# Protein levels across four human cell lines: RPE1, U2OS, HEK293T and HCT116 (rows 1–304 of 4869)

Four widely used human cell lines were grown untreated and their whole-cell proteomes compared using isobaric tags. RPE1 is a telomerase-immortalized retinal pigment epithelial line and U2OS comes from an osteosarcoma. HEK293T derives from embryonic kidney cells and carries the SV40 large T antigen, and HCT116 is a colorectal carcinoma line. Comparing them shows which proteins distinguish each cell type's lineage and growth habits.

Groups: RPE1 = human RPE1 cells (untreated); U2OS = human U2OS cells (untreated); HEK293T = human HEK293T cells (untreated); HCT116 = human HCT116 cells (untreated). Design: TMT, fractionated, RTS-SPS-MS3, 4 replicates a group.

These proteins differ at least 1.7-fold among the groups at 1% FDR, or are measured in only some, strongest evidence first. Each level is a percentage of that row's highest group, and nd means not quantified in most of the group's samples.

- COL8A1; RPE1 = 100, U2OS = 6, HEK293T = <1, HCT116 = <1
- NEXN; RPE1 = 100, U2OS = 37, HEK293T = 5, HCT116 = 2
- TGM2; RPE1 = 100, U2OS = 21, HEK293T = 1, HCT116 = 3
- MYL9; RPE1 = 100, U2OS = 22, HEK293T = 1, HCT116 = 8
- SEMA7A; RPE1 = 100, U2OS = 14, HEK293T = 1, HCT116 = 3
- CCDC80; RPE1 = 100, U2OS = 17, HEK293T = 3, HCT116 = 2
- VIM; RPE1 = 100, U2OS = 35, HEK293T = 9, HCT116 = 2
- LRP1; RPE1 = 100, U2OS = 41, HEK293T = 7, HCT116 = 2
- DDR2; RPE1 = 100, U2OS = 20, HEK293T = 2, HCT116 = 1
- BCAT1; RPE1 = 100, U2OS = 91, HEK293T = 22, HCT116 = 2
- SERPINE1; RPE1 = 100, U2OS = 14, HEK293T = 2, HCT116 = 2
- PDLIM4; RPE1 = 78, U2OS = 100, HEK293T = 5, HCT116 = 1
- NQO1; RPE1 = 100, U2OS = 35, HEK293T = 3, HCT116 = 39
- PGM5; RPE1 = 100, U2OS = 26, HEK293T = 5, HCT116 = 2
- MMP2; RPE1 = 100, U2OS = 14, HEK293T = 2, HCT116 = 1
- ARMCX2; RPE1 = 98, U2OS = 100, HEK293T = 6, HCT116 = 2
- CKB; RPE1 = 1, U2OS = 6, HEK293T = 100, HCT116 = 38
- GLIPR1; RPE1 = 100, U2OS = 25, HEK293T = 2, HCT116 = 1
- GBP1; RPE1 = 100, U2OS = 8, HEK293T = 2, HCT116 = 3
- GSPT2; RPE1 = 53, U2OS = 100, HEK293T = 7, HCT116 = 2
- ITGA3; RPE1 = 100, U2OS = 32, HEK293T = 3, HCT116 = 17
- F11R; RPE1 = 12, U2OS = 2, HEK293T = 27, HCT116 = 100
- MYLK; RPE1 = 100, U2OS = 8, HEK293T = 2, HCT116 = 2
- HOXB9; RPE1 = 2, U2OS = 18, HEK293T = 100, HCT116 = 14
- VAMP5; RPE1 = 100, U2OS = 18, HEK293T = 2, HCT116 = 2
- DYSF; RPE1 = 100, U2OS = 25, HEK293T = 3, HCT116 = 7
- MTARC1; RPE1 = 2, U2OS = 14, HEK293T = 100, HCT116 = 32
- NRP1; RPE1 = 100, U2OS = 14, HEK293T = 7, HCT116 = 3
- IGFBP7; RPE1 = 100, U2OS = 7, HEK293T = 1, HCT116 = 1
- CD44; RPE1 = 100, U2OS = 34, HEK293T = 3, HCT116 = 40
- RAB32; RPE1 = 100, U2OS = 68, HEK293T = 10, HCT116 = 3
- LMO7; RPE1 = 100, U2OS = 14, HEK293T = 5, HCT116 = 3
- TAGLN; RPE1 = 100, U2OS = 31, HEK293T = 3, HCT116 = 4
- HTRA1; RPE1 = 100, U2OS = 5, HEK293T = 5, HCT116 = 1
- ACOT2; RPE1 = 40, U2OS = 100, HEK293T = 35, HCT116 = 2
- CAVIN1; RPE1 = 100, U2OS = 68, HEK293T = 3, HCT116 = 42
- MYOF; RPE1 = 100, U2OS = 13, HEK293T = 2, HCT116 = 34
- CDH13; RPE1 = 78, U2OS = 100, HEK293T = 3, HCT116 = 2
- SP100; RPE1 = 100, U2OS = 46, HEK293T = 3, HCT116 = 42
- SFRP1; RPE1 = 100, U2OS = 8, HEK293T = 2, HCT116 = 2
- CD274; RPE1 = 100, U2OS = 19, HEK293T = 2, HCT116 = 4
- LGALS8; RPE1 = 100, U2OS = 75, HEK293T = 4, HCT116 = 62
- NUDT10; RPE1 = 19, U2OS = 100, HEK293T = 59, HCT116 = 3
- FAM114A1; RPE1 = 100, U2OS = 32, HEK293T = 3, HCT116 = 15
- KCNMA1; RPE1 = 100, U2OS = 9, HEK293T = 2, HCT116 = 2
- TNC; RPE1 = 100, U2OS = 30, HEK293T = 2, HCT116 = 2
- TGFB1I1; RPE1 = 100, U2OS = 24, HEK293T = 3, HCT116 = 5
- CCDC9B; RPE1 = 100, U2OS = 42, HEK293T = 2, HCT116 = 4
- UBA7; RPE1 = 100, U2OS = 11, HEK293T = 2, HCT116 = 2
- SDC2; RPE1 = 100, U2OS = 84, HEK293T = 31, HCT116 = 3
- CDH6; RPE1 = 100, U2OS = 4, HEK293T = 1, HCT116 = 1
- MYEF2; RPE1 = 100, U2OS = 33, HEK293T = 31, HCT116 = 5
- MMP14; RPE1 = 100, U2OS = 32, HEK293T = 2, HCT116 = 6
- PTGR1; RPE1 = 100, U2OS = 54, HEK293T = 4, HCT116 = 49
- COL4A2; RPE1 = 100, U2OS = 59, HEK293T = 14, HCT116 = 3
- TRHDE; RPE1 = 100, U2OS = 12, HEK293T = 3, HCT116 = 9
- VLDLR; RPE1 = 48, U2OS = 100, HEK293T = 16, HCT116 = 3
- TNFRSF12A; RPE1 = 100, U2OS = 29, HEK293T = 3, HCT116 = 18
- MAP1B; RPE1 = 100, U2OS = 48, HEK293T = 16, HCT116 = 5
- AMPH; RPE1 = 7, U2OS = 100, HEK293T = 31, HCT116 = 3
- F3; RPE1 = 100, U2OS = 3, HEK293T = <1, HCT116 = 10
- DLC1; RPE1 = 100, U2OS = 14, HEK293T = 7, HCT116 = 3
- CAV1; RPE1 = 100, U2OS = 54, HEK293T = 4, HCT116 = 64
- DNM1; RPE1 = 46, U2OS = 100, HEK293T = 18, HCT116 = 4
- PCDHGC3; RPE1 = 100, U2OS = 34, HEK293T = 8, HCT116 = 4
- DEF6; RPE1 = 3, U2OS = 11, HEK293T = 15, HCT116 = 100
- THBS1; RPE1 = 100, U2OS = 14, HEK293T = 2, HCT116 = 5
- ITGA5; RPE1 = 100, U2OS = 19, HEK293T = 4, HCT116 = 9
- GPC6; RPE1 = 29, U2OS = 100, HEK293T = 20, HCT116 = 2
- LAYN; RPE1 = 29, U2OS = 100, HEK293T = 6, HCT116 = 2
- MAPT; RPE1 = 2, U2OS = 5, HEK293T = 51, HCT116 = 100
- FADS2; RPE1 = 63, U2OS = 100, HEK293T = 17, HCT116 = 4
- CORO2B; RPE1 = 100, U2OS = 35, HEK293T = 4, HCT116 = 8
- FN1; RPE1 = 100, U2OS = 10, HEK293T = 2, HCT116 = 1
- PLOD2; RPE1 = 100, U2OS = 42, HEK293T = 15, HCT116 = 5
- CDH2; RPE1 = 100, U2OS = 43, HEK293T = 43, HCT116 = 2
- SLC16A2; RPE1 = 100, U2OS = 23, HEK293T = 8, HCT116 = 2
- RBP7; RPE1 = 4, U2OS = 2, HEK293T = 6, HCT116 = 100
- CA2; RPE1 = 2, U2OS = 6, HEK293T = 100, HCT116 = 14
- VASN; RPE1 = 100, U2OS = 30, HEK293T = 4, HCT116 = 7
- MAP7; RPE1 = 3, U2OS = 6, HEK293T = 49, HCT116 = 100
- DOCK10; RPE1 = 100, U2OS = 35, HEK293T = 5, HCT116 = 5
- NAPRT; RPE1 = 2, U2OS = 2, HEK293T = 13, HCT116 = 100
- LSR; RPE1 = 2, U2OS = 30, HEK293T = 41, HCT116 = 100
- INHBA; RPE1 = 100, U2OS = 34, HEK293T = 3, HCT116 = 3
- PTPN6; RPE1 = 3, U2OS = 3, HEK293T = 7, HCT116 = 100
- SLC27A2; RPE1 = 3, U2OS = 13, HEK293T = 54, HCT116 = 100
- DES; RPE1 = 100, U2OS = 33, HEK293T = 8, HCT116 = 3
- OBSL1; RPE1 = 100, U2OS = 48, HEK293T = 64, HCT116 = 4
- CLGN; RPE1 = 100, U2OS = 12, HEK293T = 27, HCT116 = 4
- GALC; RPE1 = 26, U2OS = 100, HEK293T = 19, HCT116 = 3
- MXRA8; RPE1 = 100, U2OS = 30, HEK293T = 3, HCT116 = 3
- CRIM1; RPE1 = 100, U2OS = 26, HEK293T = 5, HCT116 = 6
- CSPG4; RPE1 = 100, U2OS = 48, HEK293T = 4, HCT116 = 10
- MVP; RPE1 = 100, U2OS = 75, HEK293T = 4, HCT116 = 30
- ITGA7; RPE1 = 100, U2OS = 19, HEK293T = 5, HCT116 = 5
- NCEH1; RPE1 = 100, U2OS = 12, HEK293T = 4, HCT116 = 10
- ISYNA1; RPE1 = 4, U2OS = 4, HEK293T = 31, HCT116 = 100
- ST14; RPE1 = 3, U2OS = 2, HEK293T = 3, HCT116 = 100
- ANKRD1; RPE1 = 100, U2OS = 55, HEK293T = 2, HCT116 = 1
- LOXL2; RPE1 = 100, U2OS = 21, HEK293T = 5, HCT116 = 7
- SERPINB8; RPE1 = 100, U2OS = 57, HEK293T = 3, HCT116 = 14
- TNS3; RPE1 = 100, U2OS = 41, HEK293T = 5, HCT116 = 8
- GSDMD; RPE1 = 53, U2OS = 100, HEK293T = 5, HCT116 = 73
- GSTT2; RPE1 = 100, U2OS = 23, HEK293T = 5, HCT116 = 55
- TENM3; RPE1 = 100, U2OS = 86, HEK293T = 18, HCT116 = 5
- STXBP2; RPE1 = 3, U2OS = 45, HEK293T = 46, HCT116 = 100
- FBXO2; RPE1 = 2, U2OS = 6, HEK293T = 5, HCT116 = 100
- HDGFL3; RPE1 = 100, U2OS = 92, HEK293T = 73, HCT116 = 3
- GPNMB; RPE1 = 100, U2OS = 15, HEK293T = 2, HCT116 = 3
- NNT; RPE1 = 100, U2OS = 81, HEK293T = 59, HCT116 = 4
- NDN; RPE1 = 2, U2OS = 100, HEK293T = 3, HCT116 = 1
- NEGR1; RPE1 = 67, U2OS = 100, HEK293T = 3, HCT116 = 1
- MT2A; RPE1 = 100, U2OS = 52, HEK293T = 2, HCT116 = 15
- EPHA2; RPE1 = 100, U2OS = 57, HEK293T = 6, HCT116 = 50
- PDE1C; RPE1 = 100, U2OS = 12, HEK293T = 1, HCT116 = 1
- COPZ2; RPE1 = 100, U2OS = 32, HEK293T = 2, HCT116 = 4
- MAGEB2; RPE1 = 3, U2OS = 52, HEK293T = 6, HCT116 = 100
- S100A16; RPE1 = 100, U2OS = 24, HEK293T = 2, HCT116 = 44
- MPP7; RPE1 = 4, U2OS = 37, HEK293T = 26, HCT116 = 100
- SPTLC3; RPE1 = 100, U2OS = 53, HEK293T = 6, HCT116 = 4
- CA8; RPE1 = 2, U2OS = 8, HEK293T = 100, HCT116 = 7
- LLGL2; RPE1 = 4, U2OS = 4, HEK293T = 15, HCT116 = 100
- MLH1; RPE1 = 84, U2OS = 100, HEK293T = 4, HCT116 = 3
- INPP4B; RPE1 = 100, U2OS = 49, HEK293T = 5, HCT116 = 35
- ATP6V0A1; RPE1 = 98, U2OS = 6, HEK293T = 100, HCT116 = 71
- DPYD; RPE1 = 100, U2OS = 15, HEK293T = 3, HCT116 = 6
- UCHL1; RPE1 = 100, U2OS = 3, HEK293T = 16, HCT116 = 2
- FSTL1; RPE1 = 100, U2OS = 88, HEK293T = 19, HCT116 = 6
- FAP; RPE1 = 100, U2OS = 6, HEK293T = 3, HCT116 = 2
- ESRP1; RPE1 = 2, U2OS = 1, HEK293T = 3, HCT116 = 100
- RCN3; RPE1 = 4, U2OS = 100, HEK293T = 4, HCT116 = 2
- SFXN3; RPE1 = 100, U2OS = 93, HEK293T = 5, HCT116 = 16
- THY1; RPE1 = 100, U2OS = 47, HEK293T = 4, HCT116 = 3
- FMNL3; RPE1 = 100, U2OS = 35, HEK293T = 11, HCT116 = 4
- CNRIP1; RPE1 = 100, U2OS = 24, HEK293T = 9, HCT116 = 2
- CADM1; RPE1 = 8, U2OS = 100, HEK293T = 69, HCT116 = 3
- LXN; RPE1 = 100, U2OS = 3, HEK293T = 6, HCT116 = <1
- WNT5B; RPE1 = 100, U2OS = 6, HEK293T = 3, HCT116 = 2
- IFI16; RPE1 = 100, U2OS = 100, HEK293T = 5, HCT116 = 3
- ITGA11; RPE1 = 100, U2OS = 5, HEK293T = 3, HCT116 = 2
- SFN; RPE1 = 5, U2OS = 100, HEK293T = 4, HCT116 = 61
- TCEAL3; RPE1 = 100, U2OS = 20, HEK293T = 5, HCT116 = 3
- BASP1; RPE1 = 100, U2OS = 2, HEK293T = 5, HCT116 = <1
- DAB2; RPE1 = 100, U2OS = 39, HEK293T = 4, HCT116 = 6
- NCAM1; RPE1 = 3, U2OS = 100, HEK293T = 30, HCT116 = 3
- LGALS1; RPE1 = 100, U2OS = 78, HEK293T = 2, HCT116 = 6
- IQGAP2; RPE1 = 3, U2OS = 8, HEK293T = 100, HCT116 = 10
- ITGA4; RPE1 = 100, U2OS = 34, HEK293T = 13, HCT116 = 4
- FHL2; RPE1 = 100, U2OS = 53, HEK293T = 4, HCT116 = 13
- NPEPL1; RPE1 = 100, U2OS = 41, HEK293T = 5, HCT116 = 44
- FBN1; RPE1 = 100, U2OS = 6, HEK293T = 3, HCT116 = 2
- TBC1D2; RPE1 = 100, U2OS = 19, HEK293T = 5, HCT116 = 25
- ME1; RPE1 = 48, U2OS = 5, HEK293T = 20, HCT116 = 100
- TNS1; RPE1 = 100, U2OS = 60, HEK293T = 5, HCT116 = 6
- PSMD5; RPE1 = 54, U2OS = 66, HEK293T = 5, HCT116 = 100
- HSPB1; RPE1 = 62, U2OS = 100, HEK293T = 5, HCT116 = 49
- CYBRD1; RPE1 = 100, U2OS = 26, HEK293T = 2, HCT116 = 7
- SORL1; RPE1 = 6, U2OS = 22, HEK293T = 38, HCT116 = 100
- PPP1R18; RPE1 = 100, U2OS = 52, HEK293T = 7, HCT116 = 22
- NID2; RPE1 = 100, U2OS = 6, HEK293T = 9, HCT116 = 3
- RAB34; RPE1 = 92, U2OS = 100, HEK293T = 17, HCT116 = 4
- IGF2BP3; RPE1 = 81, U2OS = 6, HEK293T = 100, HCT116 = 73
- PDGFRB; RPE1 = 100, U2OS = 47, HEK293T = 6, HCT116 = 4
- ARHGEF28; RPE1 = 100, U2OS = 34, HEK293T = 6, HCT116 = 13
- CDH3; RPE1 = 2, U2OS = 2, HEK293T = 4, HCT116 = 100
- MPDZ; RPE1 = 100, U2OS = 7, HEK293T = 32, HCT116 = 5
- ANXA1; RPE1 = 100, U2OS = 79, HEK293T = 6, HCT116 = 82
- CYBA; RPE1 = 4, U2OS = 3, HEK293T = 36, HCT116 = 100
- EPCAM; RPE1 = <1, U2OS = 2, HEK293T = 2, HCT116 = 100
- FAM111A; RPE1 = 100, U2OS = 72, HEK293T = 5, HCT116 = 51
- CYP2S1; RPE1 = 4, U2OS = 44, HEK293T = 25, HCT116 = 100
- IMUP; RPE1 = 5, U2OS = 100, HEK293T = 3, HCT116 = 78
- LOX; RPE1 = 100, U2OS = 20, HEK293T = 6, HCT116 = 5
- MAP2K6; RPE1 = 2, U2OS = 12, HEK293T = 100, HCT116 = 4
- HAPLN1; RPE1 = 4, U2OS = 100, HEK293T = 4, HCT116 = 2
- PLEKHA2; RPE1 = 100, U2OS = 15, HEK293T = 5, HCT116 = 12
- VSNL1; RPE1 = 7, U2OS = 2, HEK293T = 4, HCT116 = 100
- TGFB2; RPE1 = 100, U2OS = 50, HEK293T = 5, HCT116 = 5
- TES; RPE1 = 68, U2OS = 4, HEK293T = 26, HCT116 = 100
- DPYSL5; RPE1 = 4, U2OS = 23, HEK293T = 100, HCT116 = 22
- AHNAK; RPE1 = 100, U2OS = 90, HEK293T = 5, HCT116 = 30
- SPARC; RPE1 = 82, U2OS = 100, HEK293T = 5, HCT116 = 3
- DPYSL3; RPE1 = 100, U2OS = 48, HEK293T = 5, HCT116 = 15
- IFIT3; RPE1 = 100, U2OS = 13, HEK293T = 5, HCT116 = 9
- LAD1; RPE1 = 1, U2OS = 1, HEK293T = 2, HCT116 = 100
- SPINT2; RPE1 = 12, U2OS = 3, HEK293T = 16, HCT116 = 100
- ZBTB38; RPE1 = 100, U2OS = 16, HEK293T = 5, HCT116 = 9
- P4HTM; RPE1 = 100, U2OS = 28, HEK293T = 5, HCT116 = 78
- AS3MT; RPE1 = 100, U2OS = 6, HEK293T = 66, HCT116 = 4
- SERPINB9; RPE1 = 7, U2OS = 5, HEK293T = 14, HCT116 = 100
- AIF1L; RPE1 = 6, U2OS = 45, HEK293T = 89, HCT116 = 100
- EREG; RPE1 = 1, U2OS = 1, HEK293T = 2, HCT116 = 100
- EPS8L2; RPE1 = 41, U2OS = 64, HEK293T = 6, HCT116 = 100
- ADAMTSL1; RPE1 = 100, U2OS = 14, HEK293T = 3, HCT116 = 2
- PNMA2; RPE1 = 100, U2OS = 10, HEK293T = 8, HCT116 = 4
- FERMT1; RPE1 = 4, U2OS = 18, HEK293T = 6, HCT116 = 100
- CCN1; RPE1 = 100, U2OS = 57, HEK293T = 4, HCT116 = 12
- KCTD12; RPE1 = 3, U2OS = 8, HEK293T = 100, HCT116 = 3
- PRXL2A; RPE1 = 100, U2OS = 4, HEK293T = 25, HCT116 = 3
- NNMT; RPE1 = 10, U2OS = 100, HEK293T = 3, HCT116 = 2
- H1-1; RPE1 = 6, U2OS = 100, HEK293T = 2, HCT116 = 1
- ADGRL4; RPE1 = 100, U2OS = 9, HEK293T = 3, HCT116 = 2
- TPD52; RPE1 = 6, U2OS = 61, HEK293T = 40, HCT116 = 100
- CNTNAP1; RPE1 = 100, U2OS = 41, HEK293T = 6, HCT116 = 12
- CLMP; RPE1 = 100, U2OS = 6, HEK293T = 2, HCT116 = 3
- AP1M2; RPE1 = 3, U2OS = 2, HEK293T = 3, HCT116 = 100
- PRKCZ; RPE1 = 5, U2OS = 70, HEK293T = 96, HCT116 = 100
- CNN1; RPE1 = 5, U2OS = 100, HEK293T = 3, HCT116 = 2
- NTM; RPE1 = 31, U2OS = 100, HEK293T = 3, HCT116 = 2
- CAPG; RPE1 = 4, U2OS = 46, HEK293T = 6, HCT116 = 100
- MME; RPE1 = 100, U2OS = 4, HEK293T = 5, HCT116 = 2
- MLPH; RPE1 = 100, U2OS = 7, HEK293T = 4, HCT116 = 30
- GDF15; RPE1 = 2, U2OS = 15, HEK293T = 6, HCT116 = 100
- CRIP1; RPE1 = 3, U2OS = 2, HEK293T = 3, HCT116 = 100
- ELMO3; RPE1 = 2, U2OS = 2, HEK293T = 3, HCT116 = 100
- GTSF1; RPE1 = 2, U2OS = 41, HEK293T = 4, HCT116 = 100
- CRMP1; RPE1 = 39, U2OS = 100, HEK293T = 9, HCT116 = 5
- CNKSR1; RPE1 = 1, U2OS = 1, HEK293T = 3, HCT116 = 100
- CDCP1; RPE1 = 21, U2OS = <1, HEK293T = 2, HCT116 = 100
- SLC1A3; RPE1 = 4, U2OS = 31, HEK293T = 100, HCT116 = 30
- GSTM4; RPE1 = 100, U2OS = 52, HEK293T = 35, HCT116 = 6
- NLRP2; RPE1 = 3, U2OS = 24, HEK293T = 5, HCT116 = 100
- MAP2; RPE1 = 100, U2OS = 25, HEK293T = 6, HCT116 = 11
- FBN2; RPE1 = 39, U2OS = 100, HEK293T = 21, HCT116 = 4
- EDIL3; RPE1 = 81, U2OS = 100, HEK293T = 4, HCT116 = 4
- GDA; RPE1 = 4, U2OS = 3, HEK293T = 5, HCT116 = 100
- NEFL; RPE1 = 4, U2OS = 100, HEK293T = 72, HCT116 = 4
- CDH1; RPE1 = 5, U2OS = 4, HEK293T = 13, HCT116 = 100
- GJA1; RPE1 = 100, U2OS = 20, HEK293T = 34, HCT116 = 4
- TRIM22; RPE1 = 45, U2OS = 100, HEK293T = 3, HCT116 = 3
- COL1A1; RPE1 = 9, U2OS = 100, HEK293T = 5, HCT116 = 4
- FKBP11; RPE1 = 100, U2OS = 3, HEK293T = <1, HCT116 = 1
- RIN1; RPE1 = 100, U2OS = 70, HEK293T = 6, HCT116 = 58
- NT5E; RPE1 = 100, U2OS = 2, HEK293T = <1, HCT116 = 7
- RFTN1; RPE1 = 100, U2OS = 68, HEK293T = 7, HCT116 = 17
- RAB3B; RPE1 = 100, U2OS = 29, HEK293T = 6, HCT116 = 21
- PLAU; RPE1 = 100, U2OS = 48, HEK293T = 5, HCT116 = 45
- MAGEA12; RPE1 = 2, U2OS = 100, HEK293T = 7, HCT116 = 75
- SCCPDH; RPE1 = 100, U2OS = 52, HEK293T = 30, HCT116 = 4
- EFEMP1; RPE1 = 100, U2OS = 57, HEK293T = 7, HCT116 = 4
- KANK2; RPE1 = 100, U2OS = 26, HEK293T = 7, HCT116 = 18
- JUN; RPE1 = 100, U2OS = 55, HEK293T = 34, HCT116 = 6
- CNN2; RPE1 = 100, U2OS = 43, HEK293T = 7, HCT116 = 30
- ITGB1; RPE1 = 100, U2OS = 55, HEK293T = 7, HCT116 = 24
- LOXL1; RPE1 = 100, U2OS = 39, HEK293T = 5, HCT116 = 5
- ASS1; RPE1 = 3, U2OS = 100, HEK293T = 19, HCT116 = 47
- LMOD1; RPE1 = 100, U2OS = 6, HEK293T = 17, HCT116 = 5
- SP140L; RPE1 = 100, U2OS = 70, HEK293T = 7, HCT116 = 63
- SERPINB2; RPE1 = 100, U2OS = 3, HEK293T = 1, HCT116 = 1
- FOSL2; RPE1 = 100, U2OS = 94, HEK293T = 3, HCT116 = 19
- PRUNE2; RPE1 = 100, U2OS = 12, HEK293T = 6, HCT116 = 5
- CROT; RPE1 = 100, U2OS = 59, HEK293T = 79, HCT116 = 4
- CKMT1A; RPE1 = 4, U2OS = 8, HEK293T = 100, HCT116 = 24
- RUNX2; RPE1 = 100, U2OS = 73, HEK293T = 5, HCT116 = 15
- TP53; RPE1 = 3, U2OS = 7, HEK293T = 100, HCT116 = 6
- ADAMTS12; RPE1 = 100, U2OS = 64, HEK293T = 6, HCT116 = 5
- SPINT1; RPE1 = 5, U2OS = 5, HEK293T = 10, HCT116 = 100
- ANXA8L1; RPE1 = 5, U2OS = 100, HEK293T = 3, HCT116 = 3
- UBASH3B; RPE1 = 100, U2OS = 29, HEK293T = 7, HCT116 = 25
- P3H2; RPE1 = 100, U2OS = 60, HEK293T = 6, HCT116 = 5
- PLAUR; RPE1 = 100, U2OS = 97, HEK293T = 5, HCT116 = 32
- AHNAK2; RPE1 = 100, U2OS = 78, HEK293T = 6, HCT116 = 11
- PTPRE; RPE1 = 100, U2OS = 46, HEK293T = 6, HCT116 = 86
- IRS1; RPE1 = 33, U2OS = 100, HEK293T = 8, HCT116 = 75
- NHSL2; RPE1 = 5, U2OS = 100, HEK293T = 21, HCT116 = 5
- AMIGO2; RPE1 = 100, U2OS = 98, HEK293T = 7, HCT116 = 4
- L1RE1; RPE1 = 20, U2OS = 100, HEK293T = 59, HCT116 = 7
- MGLL; RPE1 = 100, U2OS = 17, HEK293T = 6, HCT116 = 10
- LMCD1; RPE1 = 22, U2OS = 100, HEK293T = 9, HCT116 = 6
- FBXO6; RPE1 = 11, U2OS = 3, HEK293T = 4, HCT116 = 100
- FBLIM1; RPE1 = 100, U2OS = 14, HEK293T = 8, HCT116 = 6
- VEPH1; RPE1 = 100, U2OS = 4, HEK293T = 2, HCT116 = 4
- CBR1; RPE1 = 100, U2OS = 48, HEK293T = 68, HCT116 = 5
- BCOR; RPE1 = 19, U2OS = 19, HEK293T = 100, HCT116 = 4
- SARM1; RPE1 = 100, U2OS = 7, HEK293T = 72, HCT116 = 4
- FAM83F; RPE1 = 2, U2OS = 2, HEK293T = 4, HCT116 = 100
- APOBEC3B; RPE1 = 46, U2OS = 100, HEK293T = 6, HCT116 = 24
- HNMT; RPE1 = 9, U2OS = 100, HEK293T = 2, HCT116 = <1
- ZNF185; RPE1 = 72, U2OS = 100, HEK293T = 8, HCT116 = 37
- LMNA; RPE1 = 100, U2OS = 52, HEK293T = 9, HCT116 = 62
- PCDH7; RPE1 = 100, U2OS = 80, HEK293T = 89, HCT116 = 6
- LIN28B; RPE1 = 3, U2OS = 14, HEK293T = 100, HCT116 = 3
- ARMCX1; RPE1 = 100, U2OS = 79, HEK293T = 5, HCT116 = 4
- LTN1; RPE1 = 63, U2OS = 100, HEK293T = 60, HCT116 = 6
- DHRS2; RPE1 = 4, U2OS = 100, HEK293T = 4, HCT116 = 3
- MCAM; RPE1 = 6, U2OS = 100, HEK293T = 9, HCT116 = 15
- MICAL2; RPE1 = 100, U2OS = 64, HEK293T = 8, HCT116 = 17
- ANO1; RPE1 = 3, U2OS = 4, HEK293T = 4, HCT116 = 100
- LASP1; RPE1 = 80, U2OS = 100, HEK293T = 9, HCT116 = 46
- MAGED4; RPE1 = 18, U2OS = 85, HEK293T = 100, HCT116 = 2
- ANTXR2; RPE1 = 100, U2OS = 15, HEK293T = 8, HCT116 = 6
- SNCA; RPE1 = 100, U2OS = 45, HEK293T = 92, HCT116 = 6
- PRTFDC1; RPE1 = 87, U2OS = 79, HEK293T = 100, HCT116 = 3
- GNAO1; RPE1 = 3, U2OS = 100, HEK293T = 16, HCT116 = 2
- TENM2; RPE1 = 11, U2OS = 100, HEK293T = 7, HCT116 = 4
- CAVIN2; RPE1 = 10, U2OS = 100, HEK293T = 4, HCT116 = 2
- PLEC; RPE1 = 32, U2OS = 100, HEK293T = 7, HCT116 = 42
- TRAM2; RPE1 = 100, U2OS = 28, HEK293T = 7, HCT116 = 14
- ATP8B1; RPE1 = 100, U2OS = 8, HEK293T = 5, HCT116 = 11
- TOR4A; RPE1 = 100, U2OS = 22, HEK293T = 4, HCT116 = 24
- QNG1; RPE1 = 22, U2OS = 100, HEK293T = 86, HCT116 = 6
- VAT1L; RPE1 = 4, U2OS = 100, HEK293T = 5, HCT116 = 3
- UGDH; RPE1 = 100, U2OS = 21, HEK293T = 7, HCT116 = 19

Extracellular matrix and contractile or mesenchymal proteins such as collagen VIII, MMP2, SERPINE1, TGM2, MYL9 and vimentin are highest in RPE1, with U2OS usually second. This fits the fibroblast-like character that RPE1 takes on in culture. Creatine kinase B and HOXB9 peak in HEK293T, while the epithelial tight-junction protein F11R (JAM-A) is highest in HCT116.